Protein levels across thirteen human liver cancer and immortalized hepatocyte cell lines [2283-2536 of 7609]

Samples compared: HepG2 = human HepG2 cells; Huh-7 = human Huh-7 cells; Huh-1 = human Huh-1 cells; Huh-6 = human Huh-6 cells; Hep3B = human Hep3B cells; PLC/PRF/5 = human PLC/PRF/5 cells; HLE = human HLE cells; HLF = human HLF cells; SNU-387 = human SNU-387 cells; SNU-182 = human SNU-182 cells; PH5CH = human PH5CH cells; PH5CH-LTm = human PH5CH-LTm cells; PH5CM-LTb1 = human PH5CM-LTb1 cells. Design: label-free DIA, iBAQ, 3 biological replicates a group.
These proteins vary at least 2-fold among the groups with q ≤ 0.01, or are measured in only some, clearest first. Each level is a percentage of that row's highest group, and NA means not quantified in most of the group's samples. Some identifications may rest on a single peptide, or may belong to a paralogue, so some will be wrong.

gene	description	HepG2	Huh-7	Huh-1	Huh-6	Hep3B	PLC/PRF/5	HLE	HLF	SNU-387	SNU-182	PH5CH	PH5CH-LTm	PH5CM-LTb1
GNL3L	Guanine nucleotide-binding protein-like 3-like protein	30	25	35	46	13	31	100	60	39	18	58	64	63
KYAT1	Kynurenine--oxoglutarate transaminase 1	53	77	100	48	37	53	9	23	46	46	29	20	25
EIF2AK4	eIF-2-alpha kinase GCN2	45	17	49	84	12	100	58	58	72	88	51	46	48
FNBP1	Formin-binding protein 1	27	46	29	57	25	31	14	14	33	19	65	82	100
TDRD7	Tudor domain-containing protein 7	29	48	59	84	19	30	24	25	100	21	13	12	19
DLD	Dihydrolipoyl dehydrogenase, mitochondrial	51	43	56	44	29	100	24	28	55	50	33	33	29
RPF1	Ribosome production factor 1	74	36	40	70	13	57	100	89	12	22	27	27	45
TEX30	Testis-expressed protein 30	NA	45	94	60	22	100	47	52	8	39	35	33	29
NDUFA11	NADH dehydrogenase [ubiquinone] 1 alpha subcomplex subunit 11	100	29	37	32	52	32	22	23	51	44	15	21	19
DTD1	D-aminoacyl-tRNA deacylase 1	93	43	18	100	30	35	68	49	86	71	93	77	71
COX7A2L	Cytochrome c oxidase subunit 7A2-like, mitochondrial	93	26	67	100	27	53	56	49	16	39	60	53	49
SMURF1	E3 ubiquitin-protein ligase SMURF1	28	24	53	41	37	38	32	36	43	12	61	90	100
SPRYD7	SPRY domain-containing protein 7	38	28	25	32	7	59	76	71	100	39	46	55	56
ACAT1	Acetyl-CoA acetyltransferase, mitochondrial	67	24	83	23	28	100	70	39	38	24	17	25	23
FMO3	Flavin-containing monooxygenase 3	NA	NA	100	NA	NA	NA	NA	2	6	NA	NA	NA	NA
AACS	Acetoacetyl-CoA synthetase	44	10	28	46	32	100	4	16	29	47	37	32	28
UCHL3	Ubiquitin carboxyl-terminal hydrolase isozyme L3	39	100	33	38	36	47	22	26	67	62	38	43	43
MTCL1	Microtubule cross-linking factor 1	14	8	11	12	16	60	51	72	37	37	73	85	100
CRYZL1	Quinone oxidoreductase-like protein 1	35	26	13	55	39	73	72	100	33	40	29	22	26
ODC1	Ornithine decarboxylase	20	2	9	18	NA	100	32	25	3	11	56	55	34
URGCP	Up-regulator of cell proliferation	35	15	56	100	62	88	46	48	63	57	98	84	68
SGTA	Small glutamine-rich tetratricopeptide repeat-containing protein alpha	29	56	38	19	95	12	62	30	67	35	64	100	100
NDE1	Nuclear distribution protein nudE homolog 1	39	33	16	57	60	30	59	50	100	21	90	97	73
ARAP3	Arf-GAP with Rho-GAP domain, ANK repeat and PH domain-containing protein 3	NA	NA	NA	7	NA	NA	NA	NA	100	28	51	43	63
MAN1B1	Endoplasmic reticulum mannosyl-oligosaccharide 1,2-alpha-mannosidase	72	100	48	100	49	89	50	58	69	59	32	11	8
ACTA1	Actin, alpha skeletal muscle	20	18	12	19	29	10	22	17	85	36	35	100	65
NLN	Neurolysin, mitochondrial	36	52	100	28	38	25	81	65	65	37	28	31	31
DDX54	ATP-dependent RNA helicase DDX54	67	47	100	75	30	80	65	74	22	45	38	44	45
RPF2	Ribosome production factor 2 homolog	66	50	56	41	23	100	71	61	14	19	28	25	35
NTAN1	Protein N-terminal asparagine amidohydrolase	100	6	NA	31	35	25	33	60	37	17	41	45	34
TMEM11	Transmembrane protein 11, mitochondrial	24	20	30	16	18	17	26	25	21	100	19	17	17
COLGALT1	Procollagen galactosyltransferase 1	46	48	19	43	38	63	42	63	100	44	66	76	76
TBC1D2	TBC1 domain family member 2A	8	12	14	8	8	14	15	25	100	6	32	21	12
SH3PXD2A	SH3 and PX domain-containing protein 2A	20	16	9	19	16	46	NA	NA	2	100	NA	NA	NA
TWF2	Twinfilin-2	82	39	25	100	31	74	81	93	49	62	53	42	48
NSL1	Kinetochore-associated protein NSL1 homolog	23	21	17	100	34	9	19	19	28	16	33	26	36
ASAP2	Arf-GAP with SH3 domain, ANK repeat and PH domain-containing protein 2	9	2	3	NA	5	3	2	12	100	37	15	7	6
ADPGK	ADP-dependent glucokinase	71	61	56	100	55	87	34	41	25	89	25	8	10
ADK	Adenosine kinase	100	21	85	46	26	61	73	90	48	20	63	48	49
SLC9A7	Sodium/hydrogen exchanger 7	2	12	7	16	NA	NA	NA	NA	100	8	7	NA	NA
CUEDC2	CUE domain-containing protein 2	5	20	25	57	31	39	56	45	43	20	93	100	94
LRPPRC	Leucine-rich PPR motif-containing protein, mitochondrial	100	32	62	75	51	88	34	34	33	49	38	48	53
SGSH	N-sulphoglucosamine sulphohydrolase	81	26	10	21	27	18	23	29	100	21	17	44	42
MYO15B	Unconventional myosin-XVB	21	NA	100	NA	NA	<1	NA	NA	NA	NA	NA	NA	NA
PATL1	Protein PAT1 homolog 1	22	100	40	35	59	51	61	52	22	31	40	23	27
PDF	Peptide deformylase, mitochondrial	100	40	16	31	33	12	26	36	NA	NA	23	14	23
SAMD1	Sterile alpha motif domain-containing protein 1	21	10	27	19	24	18	29	36	25	25	32	98	100
LAMB1	Laminin subunit beta-1	36	60	32	100	36	32	54	49	19	52	41	42	45
IGFBP2	Insulin-like growth factor-binding protein 2	27	30	5	NA	19	NA	NA	NA	100	77	7	52	59
GRWD1	Glutamate-rich WD repeat-containing protein 1	72	57	94	66	72	90	100	92	24	71	61	60	59
NFATC2	Nuclear factor of activated T-cells, cytoplasmic 2	58	40	NA	39	100	NA	11	NA	NA	NA	NA	NA	NA
TKT	Transketolase	36	26	100	42	14	26	50	28	62	24	43	50	59
PTOV1	Prostate tumor-overexpressed gene 1 protein	100	14	13	18	15	9	17	20	6	20	37	19	17
RRBP1	Ribosome-binding protein 1	100	91	30	58	37	32	25	34	70	38	24	33	31
GATAD2A	Transcriptional repressor p66-alpha	42	100	28	53	76	25	32	35	48	35	93	90	79
CYP51A1	Lanosterol 14-alpha demethylase	44	100	39	30	39	46	31	31	36	52	56	29	24
PEX11B	Peroxisomal membrane protein 11B	66	13	69	27	39	86	61	52	76	100	25	19	18
BDH1	D-beta-hydroxybutyrate dehydrogenase, mitochondrial	82	3	100	NA	13	NA	NA	NA	NA	NA	NA	24	NA
ATP6AP1	V-type proton ATPase subunit S1	44	33	81	100	17	73	78	73	74	59	51	57	74
GINS2	DNA replication complex GINS protein PSF2	18	48	30	18	18	9	73	28	23	17	92	97	100
SMYD3	Histone-lysine N-methyltransferase SMYD3	36	31	53	30	49	25	46	41	17	42	100	67	74
KCNAB2	Voltage-gated potassium channel subunit beta-2	100	6	NA	68	73	4	NA	NA	NA	55	78	30	26
SYNGR1	Synaptogyrin-1	5	15	NA	NA	11	52	22	10	NA	11	68	100	86
EDEM2	ER degradation-enhancing alpha-mannosidase-like protein 2	66	30	15	24	24	100	13	36	19	23	5	NA	NA
STX3	Syntaxin-3	7	61	11	100	57	29	67	30	10	46	29	4	37
ATRN	Attractin	100	98	15	48	48	27	40	33	29	30	24	31	35
KIF20A	Kinesin-like protein KIF20A	17	43	36	61	44	25	100	78	27	24	59	69	82
DPP7	Dipeptidyl peptidase 2	NA	69	40	NA	34	NA	NA	NA	100	45	11	12	3
MAT1A	S-adenosylmethionine synthase isoform type-1	100	45	57	37	29	71	71	73	27	47	37	16	17
RIOK2	Serine/threonine-protein kinase RIO2	46	23	20	43	18	24	66	100	18	54	33	31	29
EML3	Echinoderm microtubule-associated protein-like 3	46	21	45	27	52	88	94	100	93	61	78	94	74
LRP10	Low-density lipoprotein receptor-related protein 10	20	43	40	6	7	100	36	49	66	8	9	26	37
TMEM123	Porimin	30	56	15	100	40	12	51	44	57	15	30	48	60
PSME4	Proteasome activator complex subunit 4	52	55	47	100	43	60	29	31	22	55	28	36	33
IFT81	Intraflagellar transport protein 81 homolog	2	4	1	100	1	60	62	92	71	99	91	67	82
CENPK	Centromere protein K	12	55	20	35	40	3	100	60	54	37	66	33	41
LOXL1	Lysyl oxidase homolog 1	NA	<1	NA	2	11	NA	6	5	25	100	11	9	2
RCN2	Reticulocalbin-2	29	70	17	42	53	32	19	20	35	100	23	19	23
HELLS	Lymphoid-specific helicase	46	62	72	69	32	33	80	78	15	22	100	95	98
TTC39C	Tetratricopeptide repeat protein 39C	11	9	25	22	70	100	2	NA	43	26	18	11	11
TERF2IP	Telomeric repeat-binding factor 2-interacting protein 1	52	100	48	23	32	22	30	35	40	32	45	50	51
PRICKLE2	Prickle-like protein 2	NA	7	NA	32	13	10	100	40	32	43	NA	NA	2
IGF1R	Insulin-like growth factor 1 receptor	89	55	33	69	90	5	6	2	NA	16	100	12	27
SLX4IP	Protein SLX4IP	14	11	100	12	1	3	4	3	<1	1	10	2	1
RAB1B	Ras-related protein Rab-1B	16	51	14	21	37	25	14	15	100	13	14	18	19
PLTP	Phospholipid transfer protein	19	46	11	28	41	NA	8	11	92	23	42	78	100
GNAI3	Guanine nucleotide-binding protein G(i) subunit alpha-3	28	30	33	35	32	27	47	46	100	35	26	32	39
RAD1	Cell cycle checkpoint protein RAD1	18	46	34	36	64	25	29	29	100	46	46	62	72
FMR1	Fragile X messenger ribonucleoprotein 1	48	54	58	26	24	26	59	64	69	34	59	64	100
LSR	Lipolysis-stimulated lipoprotein receptor	86	83	71	100	99	59	2	NA	2	36	25	7	45
CENPS	Centromere protein S	23	49	95	39	9	68	89	69	19	19	90	87	100
NDST1	Bifunctional heparan sulfate N-deacetylase/N-sulfotransferase 1	16	46	7	32	58	31	44	25	79	100	49	57	59
HDDC3	Guanosine-3',5'-bis(diphosphate) 3'-pyrophosphohydrolase MESH1	96	60	83	83	58	100	40	53	28	15	29	15	21
ASF1A	Histone chaperone ASF1A	52	74	100	25	32	39	14	17	19	8	15	13	10
SEMA7A	Semaphorin-7A	40	NA	NA	100	27	NA	18	12	NA	20	11	4	4
SYPL1	Synaptophysin-like protein 1	25	29	29	30	18	94	24	24	100	31	23	29	21
APIP	Methylthioribulose-1-phosphate dehydratase	28	33	13	35	35	100	49	41	19	45	15	16	11
CFL2	Cofilin-2	100	64	65	8	59	68	94	78	58	60	62	66	61
POLR3A	DNA-directed RNA polymerase III subunit RPC1	100	33	39	46	46	36	52	45	13	40	52	59	57
EDC3	Enhancer of mRNA-decapping protein 3	63	70	81	100	65	84	38	35	26	51	37	41	43
GABARAPL2	Gamma-aminobutyric acid receptor-associated protein-like 2	73	83	16	34	25	35	36	66	55	67	75	95	100
ABT1	Activator of basal transcription 1	100	37	68	79	50	73	59	55	18	45	44	41	49
WARS1	Tryptophan--tRNA ligase, cytoplasmic	78	37	32	40	41	100	39	35	42	89	38	27	32
PPP3R1	Calcineurin subunit B type 1	19	31	14	12	30	13	29	30	100	58	36	65	50
PLCG2	1-phosphatidylinositol 4,5-bisphosphate phosphodiesterase gamma-2	NA	18	48	18	NA	100	15	NA	NA	24	12	4	NA
RAMAC	RNA guanine-N7 methyltransferase activating subunit	55	73	90	40	21	62	50	50	46	100	55	39	47
HS1BP3	HCLS1-binding protein 3	75	30	44	31	25	79	83	100	13	31	46	24	33
SCAMP3	Secretory carrier-associated membrane protein 3	42	74	86	36	72	100	58	61	73	25	57	63	63
WDR54	WD repeat-containing protein 54	NA	NA	NA	NA	NA	9	100	97	16	58	15	32	28
TMED7	Transmembrane emp24 domain-containing protein 7	100	41	30	59	40	79	53	61	83	95	37	24	9
AP3S2	AP-3 complex subunit sigma-2	25	100	16	17	85	24	11	12	28	23	42	45	58
PWWP2A	PWWP domain-containing protein 2A	44	29	41	29	39	13	65	35	6	42	83	100	99
CHORDC1	Cysteine and histidine-rich domain-containing protein 1	53	62	87	100	56	54	90	58	20	47	39	27	30
PLP2	Proteolipid protein 2	NA	NA	35	NA	NA	26	29	19	100	17	35	40	38
NOA1	Nitric oxide-associated protein 1	80	41	48	52	100	25	66	68	17	17	64	73	92
YWHAZ	14-3-3 protein zeta/delta	16	37	27	26	39	28	46	30	81	64	73	99	100
M6PR	Cation-dependent mannose-6-phosphate receptor	42	37	11	54	44	89	100	57	59	24	47	56	54
CADM4	Cell adhesion molecule 4	41	70	NA	8	26	4	NA	NA	NA	100	43	34	29
TRMT10A	tRNA methyltransferase 10 homolog A	55	41	38	47	59	50	20	20	17	100	40	29	34
MPHOSPH10	U3 small nucleolar ribonucleoprotein protein MPP10	100	64	68	60	56	74	59	62	18	54	32	21	23
EXOC4	Exocyst complex component 4	40	33	52	20	57	62	44	48	100	83	53	58	55
NAT8	N-acetyltransferase 8	8	36	NA	12	100	68	NA	NA	NA	NA	NA	NA	NA
Mgu	Uroporphyrinogen-III synthase	27	21	8	33	50	32	16	17	100	93	38	46	30
TSNAX	Translin-associated protein X	63	45	47	42	80	63	26	30	41	100	56	58	60
MED15	Mediator of RNA polymerase II transcription subunit 15	16	27	12	21	25	12	29	22	44	100	48	31	37
SYVN1	E3 ubiquitin-protein ligase synoviolin	72	29	31	10	57	100	19	17	37	34	25	18	15
FRG1	Protein FRG1	50	29	62	55	36	27	100	95	23	16	56	57	40
FMO4	Dimethylaniline monooxygenase [N-oxide-forming] 4	2	10	100	14	3	NA	<1	<1	14	4	10	NA	NA
AURKB	Aurora kinase B	25	82	64	100	75	47	55	86	18	18	88	71	87
ACSL1	Long-chain-fatty-acid--CoA ligase 1	100	33	85	82	8	8	25	1	59	12	16	17	18
PDZD11	PDZ domain-containing protein 11	41	47	67	81	72	100	66	49	38	19	40	16	20
ATP13A1	Endoplasmic reticulum transmembrane helix translocase	68	100	42	38	76	64	21	23	43	66	33	33	28
ANTXR2	Anthrax toxin receptor 2	31	100	NA	6	13	7	6	9	72	16	13	NA	NA
CCNH	Cyclin-H	59	50	88	55	67	50	89	100	12	51	56	41	52
CHST13	Carbohydrate sulfotransferase 13	24	42	22	8	100	2	NA	NA	NA	NA	NA	NA	NA
TM9SF2	Transmembrane 9 superfamily member 2	44	48	22	65	44	100	7	16	35	33	22	13	13
TOR3A	Torsin-3A	21	9	21	37	22	50	77	100	22	34	39	28	46
QTRT1	Queuine tRNA-ribosyltransferase catalytic subunit 1	71	63	45	19	50	39	73	56	30	47	61	88	100
SLC35B2	Adenosine 3'-phospho 5'-phosphosulfate transporter 1	31	25	27	26	44	72	41	42	100	28	41	49	41
TFAP4	Transcription factor AP-4	47	27	68	48	45	10	13	21	24	2	79	100	87
ITFG1	T-cell immunomodulatory protein	81	89	44	81	68	61	40	25	28	100	9	NA	6
CIB1	Calcium and integrin-binding protein 1	18	47	3	15	100	26	NA	NA	20	2	NA	NA	NA
KCTD15	BTB/POZ domain-containing protein KCTD15	25	17	100	13	77	10	19	NA	NA	52	15	50	14
NGEF	Ephexin-1	52	NA	17	NA	100	9	NA	NA	NA	NA	NA	NA	NA
GANAB	Neutral alpha-glucosidase AB	37	97	41	49	69	100	41	42	42	60	36	29	26
MPP7	MAGUK p55 subfamily member 7	100	10	NA	7	17	6	7	4	NA	11	3	NA	<1
ANXA5	Annexin A5	47	56	22	32	31	44	32	33	100	81	45	60	56
CDCA7L	Cell division cycle-associated 7-like protein	NA	10	NA	NA	60	NA	72	96	11	5	74	100	99
IFT25	Intraflagellar transport protein 25 homolog	8	6	14	50	3	100	12	28	5	25	6	3	6
SLC4A2	Anion exchange protein 2	14	42	61	35	15	100	16	34	12	23	28	25	24
MEMO1	Protein MEMO1	44	26	100	59	21	66	61	68	33	78	35	36	33
ERCC4	DNA repair endonuclease XPF	29	12	29	9	18	100	41	73	37	36	61	63	60
SS18L1	Calcium-responsive transactivator	43	74	36	8	32	NA	12	NA	17	100	17	6	6
SEPTIN11	Septin-11	27	42	25	30	48	34	37	45	65	100	51	57	47
RHOB	Rho-related GTP-binding protein RhoB	55	27	17	7	52	13	33	10	33	100	33	20	24
RAB3IL1	Guanine nucleotide exchange factor for Rab-3A	20	33	26	96	6	100	4	2	NA	20	4	14	14
PRORP	Mitochondrial ribonuclease P catalytic subunit	100	34	22	35	46	47	18	24	5	21	37	17	33
CAPN5	Calpain-5	1	14	100	2	NA	8	37	30	37	20	11	11	13
ERBIN	Erbin	10	15	34	10	19	15	100	75	50	36	59	29	21
EXO1	Exonuclease 1	26	29	92	11	28	10	41	38	4	15	95	72	100
TDRP	Testis development-related protein	66	70	56	93	100	28	26	28	NA	16	30	13	42
DSTN	Destrin	27	47	27	74	23	38	84	100	83	73	63	52	57
TPRN	Taperin	24	45	29	64	100	37	11	21	16	32	36	22	34
ITGB4	Integrin beta-4	5	NA	17	16	29	33	8	18	76	100	34	6	18
DCAF1	DDB1- and CUL4-associated factor 1	96	30	100	72	26	33	53	44	17	25	33	27	28
PNPO	Pyridoxine-5'-phosphate oxidase	100	20	56	38	55	48	38	30	39	57	24	15	17
PHF3	PHD finger protein 3	69	68	67	56	73	100	42	40	33	16	27	23	16
SLC2A4	Solute carrier family 2, facilitated glucose transporter member 4	100	32	15	100	16	14	NA	NA	NA	5	NA	NA	NA
LAMB3	Laminin subunit beta-3	13	42	10	64	23	4	6	8	100	83	56	15	60
SYNJ2	Synaptojanin-2	62	30	34	61	68	34	23	55	100	57	14	18	9
SLFN5	Schlafen family member 5	NA	NA	100	<1	2	33	5	48	49	18	6	14	NA
POTEI	POTE ankyrin domain family member I	25	35	25	38	55	26	43	38	100	67	51	62	60
TWNK	Twinkle mtDNA helicase	100	34	86	87	28	51	35	41	9	40	78	61	59
LLPH	Protein LLP homolog	80	55	100	91	39	76	70	86	12	42	42	32	36
TMX3	Protein disulfide-isomerase TMX3	39	39	16	29	24	48	89	100	73	34	38	14	11
ZC3HAV1	Zinc finger CCCH-type antiviral protein 1	47	50	100	64	27	62	49	52	59	34	48	52	51
PTRH2	Peptidyl-tRNA hydrolase 2, mitochondrial	100	49	48	22	70	83	59	53	43	46	33	29	24
PACS1	Phosphofurin acidic cluster sorting protein 1	26	60	27	26	100	26	44	40	45	64	34	33	28
BZW2	eIF5-mimic protein 1	27	36	57	60	100	24	29	32	32	50	53	66	48
SLC16A1	Monocarboxylate transporter 1	100	54	46	47	21	23	31	31	45	46	53	81	84
MTMR9	Myotubularin-related protein 9	18	11	31	31	35	35	50	47	100	34	47	35	41
LYRM2	LYR motif-containing protein 2	52	30	51	NA	43	100	51	81	39	14	28	NA	NA
HEATR5A	HEAT repeat-containing protein 5A	100	95	51	23	28	80	16	27	15	65	11	NA	NA
RIC8A	Chaperone Ric-8A	25	50	72	66	91	29	84	100	61	78	85	98	97
MCOLN1	Mucolipin-1	NA	31	NA	13	35	NA	18	15	15	29	71	68	100
WDHD1	WD repeat and HMG-box DNA-binding protein 1	34	33	63	35	31	44	50	49	24	34	77	100	90
POTEKP	Putative beta-actin-like protein 3	1	7	4	6	9	NA	6	3	10	9	13	38	100
HACE1	E3 ubiquitin-protein ligase HACE1	53	53	100	NA	21	5	30	50	56	31	26	NA	NA
CTSS	Cathepsin S	NA	33	4	NA	<1	100	NA	NA	NA	NA	2	2	<1
FZD5	Frizzled-5	44	88	2	4	100	11	NA	NA	NA	NA	NA	NA	NA
NBAS	NBAS subunit of NRZ tethering complex	91	73	77	36	37	63	67	72	85	100	31	23	13
AKR7A2	Aflatoxin B1 aldehyde reductase member 2	100	51	53	59	47	78	53	68	99	21	42	50	52
ARAP1	Arf-GAP with Rho-GAP domain, ANK repeat and PH domain-containing protein 1	100	32	17	63	41	37	28	35	63	53	13	8	13
LDHA	L-lactate dehydrogenase A chain	61	34	52	37	30	53	100	90	73	38	52	84	85
OS9	Protein OS-9	100	61	25	36	74	78	25	30	27	33	25	13	16
SLC7A6	Y+L amino acid transporter 2	83	60	54	97	75	52	32	33	19	50	100	74	81
MBTPS2	Membrane-bound transcription factor site-2 protease	3	6	NA	3	2	50	10	12	3	100	2	NA	NA
SH3BGRL	Adapter SH3BGRL	8	NA	23	<1	5	26	27	25	100	NA	35	48	32
TRIM26	Tripartite motif-containing protein 26	45	40	54	35	100	91	60	56	36	18	56	53	46
PBDC1	Protein PBDC1	36	NA	40	60	20	23	69	41	77	100	45	62	31
ZC2HC1A	Zinc finger C2HC domain-containing protein 1A	34	41	25	8	14	34	100	62	55	41	57	61	76
UGT2B28	UDP-glucuronosyltransferase 2B28	100	NA	60	NA	NA	NA	NA	NA	NA	NA	NA	2	NA
RTL8C	Retrotransposon Gag-like protein 8C	41	56	17	30	26	39	84	67	100	79	38	27	27
SHC1	SHC-transforming protein 1	24	34	62	28	38	23	49	59	100	26	48	52	48
ELP1	Elongator complex protein 1	89	100	45	48	42	44	29	31	38	33	28	38	37
ITGA4	Integrin alpha-4	1	2	NA	3	NA	1	NA	3	NA	100	NA	NA	NA
NUAK2	NUAK family SNF1-like kinase 2	2	24	NA	69	66	17	75	47	NA	82	100	66	37
MBD3	Methyl-CpG-binding domain protein 3	34	71	38	57	92	20	34	34	19	46	70	79	100
TSKU	Tsukushi	73	76	24	65	14	10	21	4	100	18	NA	NA	NA
ARPC5	Actin-related protein 2/3 complex subunit 5	20	34	25	24	41	17	31	32	100	40	37	35	27
SCO2	Protein SCO2 homolog, mitochondrial	64	34	52	38	100	39	53	34	28	10	43	62	48
MRPS24	Small ribosomal subunit protein uS3m	100	42	81	71	20	89	33	41	45	55	48	73	87
FBXL15	F-box/LRR-repeat protein 15	28	8	35	67	22	100	36	39	NA	16	NA	NA	NA
IGSF8	Immunoglobulin superfamily member 8	68	44	96	65	73	100	18	22	29	11	52	54	55
ANKRD52	Serine/threonine-protein phosphatase 6 regulatory ankyrin repeat subunit C	30	95	94	16	40	100	74	76	33	76	72	57	63
UGGT2	UDP-glucose:glycoprotein glucosyltransferase 2	23	35	4	41	27	21	22	23	60	40	19	100	86
GUSB	Beta-glucuronidase	38	25	41	22	100	75	8	24	54	31	42	14	11
DERL1	Derlin-1	25	43	100	33	37	50	23	18	41	74	65	58	65
EIF1AY	Eukaryotic translation initiation factor 1A, Y-chromosomal	61	NA	47	50	NA	NA	NA	NA	NA	100	4	NA	NA
APP	Amyloid-beta precursor protein	20	75	21	17	100	90	62	48	17	59	42	29	35
SLC9A1	Sodium/hydrogen exchanger 1	46	25	32	100	NA	50	16	21	35	65	12	5	4
MFSD9	Major facilitator superfamily domain-containing protein 9	81	57	10	33	54	33	5	5	42	25	64	79	100
NTAQ1	Protein N-terminal glutamine amidohydrolase	36	11	9	35	28	30	15	17	9	100	36	13	34
RHOBTB3	Rho-related BTB domain-containing protein 3	4	3	NA	NA	8	NA	17	35	100	61	39	42	75
COBL	Protein cordon-bleu	17	18	32	50	100	26	NA	NA	NA	8	NA	NA	NA
ACTBL2	Beta-actin-like protein 2	18	19	15	20	30	14	28	22	60	38	28	100	49
WRNIP1	ATPase WRNIP1	100	31	39	22	45	35	39	48	74	58	58	73	68
COQ6	Ubiquinone biosynthesis monooxygenase COQ6, mitochondrial	69	42	40	45	75	40	50	52	100	40	88	<1	83
MAU2	MAU2 chromatid cohesion factor homolog	51	99	49	60	55	44	10	37	12	100	56	4	6
SCRN2	Secernin-2	34	30	52	47	4	100	31	55	81	26	7	NA	NA
FOXO3B	Forkhead box protein O3B	NA	9	NA	8	13	NA	31	22	NA	100	61	57	53
LNPK	Endoplasmic reticulum junction formation protein lunapark	34	44	16	17	22	15	24	26	100	26	21	32	32
EXOSC10	Exosome complex component 10	90	69	100	64	65	49	75	74	23	61	59	60	68
SMC4	Structural maintenance of chromosomes protein 4	25	58	58	53	63	34	58	47	61	37	100	97	98
ABRACL	Costars family protein ABRACL	5	46	52	45	27	80	21	25	19	100	29	26	24
GPATCH11	G patch domain-containing protein 11	45	37	43	56	14	34	61	78	52	46	69	95	100
NDUFA10	NADH dehydrogenase [ubiquinone] 1 alpha subcomplex subunit 10, mitochondrial	100	39	55	40	31	37	35	37	52	44	29	26	27
KHDRBS3	KH domain-containing, RNA-binding, signal transduction-associated protein 3	100	50	29	14	8	NA	NA	NA	61	NA	NA	NA	NA
GOLGA3	Golgin subfamily A member 3	47	51	17	72	30	69	46	68	100	71	34	33	28
IGF2R	Cation-independent mannose-6-phosphate receptor	100	31	31	31	46	54	16	25	62	44	33	36	33
LUZP1	Leucine zipper protein 1	30	46	29	95	32	37	49	50	100	96	55	70	67
ENAH	Protein enabled homolog	24	88	30	40	100	25	33	32	53	100	48	38	38
TNS3	Tensin-3	40	28	34	48	69	17	29	39	100	21	79	74	62
PINX1	PIN2/TERF1-interacting telomerase inhibitor 1	45	18	55	64	22	19	100	65	16	5	56	60	81
GDPGP1	GDP-D-glucose phosphorylase 1	5	11	33	9	15	100	10	16	NA	NA	8	NA	3
NDUFS2	NADH dehydrogenase [ubiquinone] iron-sulfur protein 2, mitochondrial	100	43	77	43	49	72	42	46	28	36	25	19	19
NARS1	Asparagine--tRNA ligase, cytoplasmic	65	48	64	57	59	100	51	48	28	39	37	35	35
BCL2L12	Bcl-2-like protein 12	6	40	6	26	18	7	20	17	7	82	86	94	100
SRPK1	SRSF protein kinase 1	96	35	100	61	69	80	80	68	20	63	80	62	77
CD99L2	CD99 antigen-like protein 2	NA	4	2	NA	NA	NA	32	NA	100	25	34	37	29
CWF19L2	CWF19-like protein 2	75	71	100	66	62	86	56	66	10	59	39	18	8
DYNC2I2	Cytoplasmic dynein 2 intermediate chain 2	3	16	23	43	4	23	73	100	14	13	32	18	17
NOMO1	BOS complex subunit NOMO1	100	31	NA	90	55	NA	5	14	NA	44	51	79	90
RELL1	RELT-like protein 1	100	43	13	40	41	48	45	55	32	40	41	23	17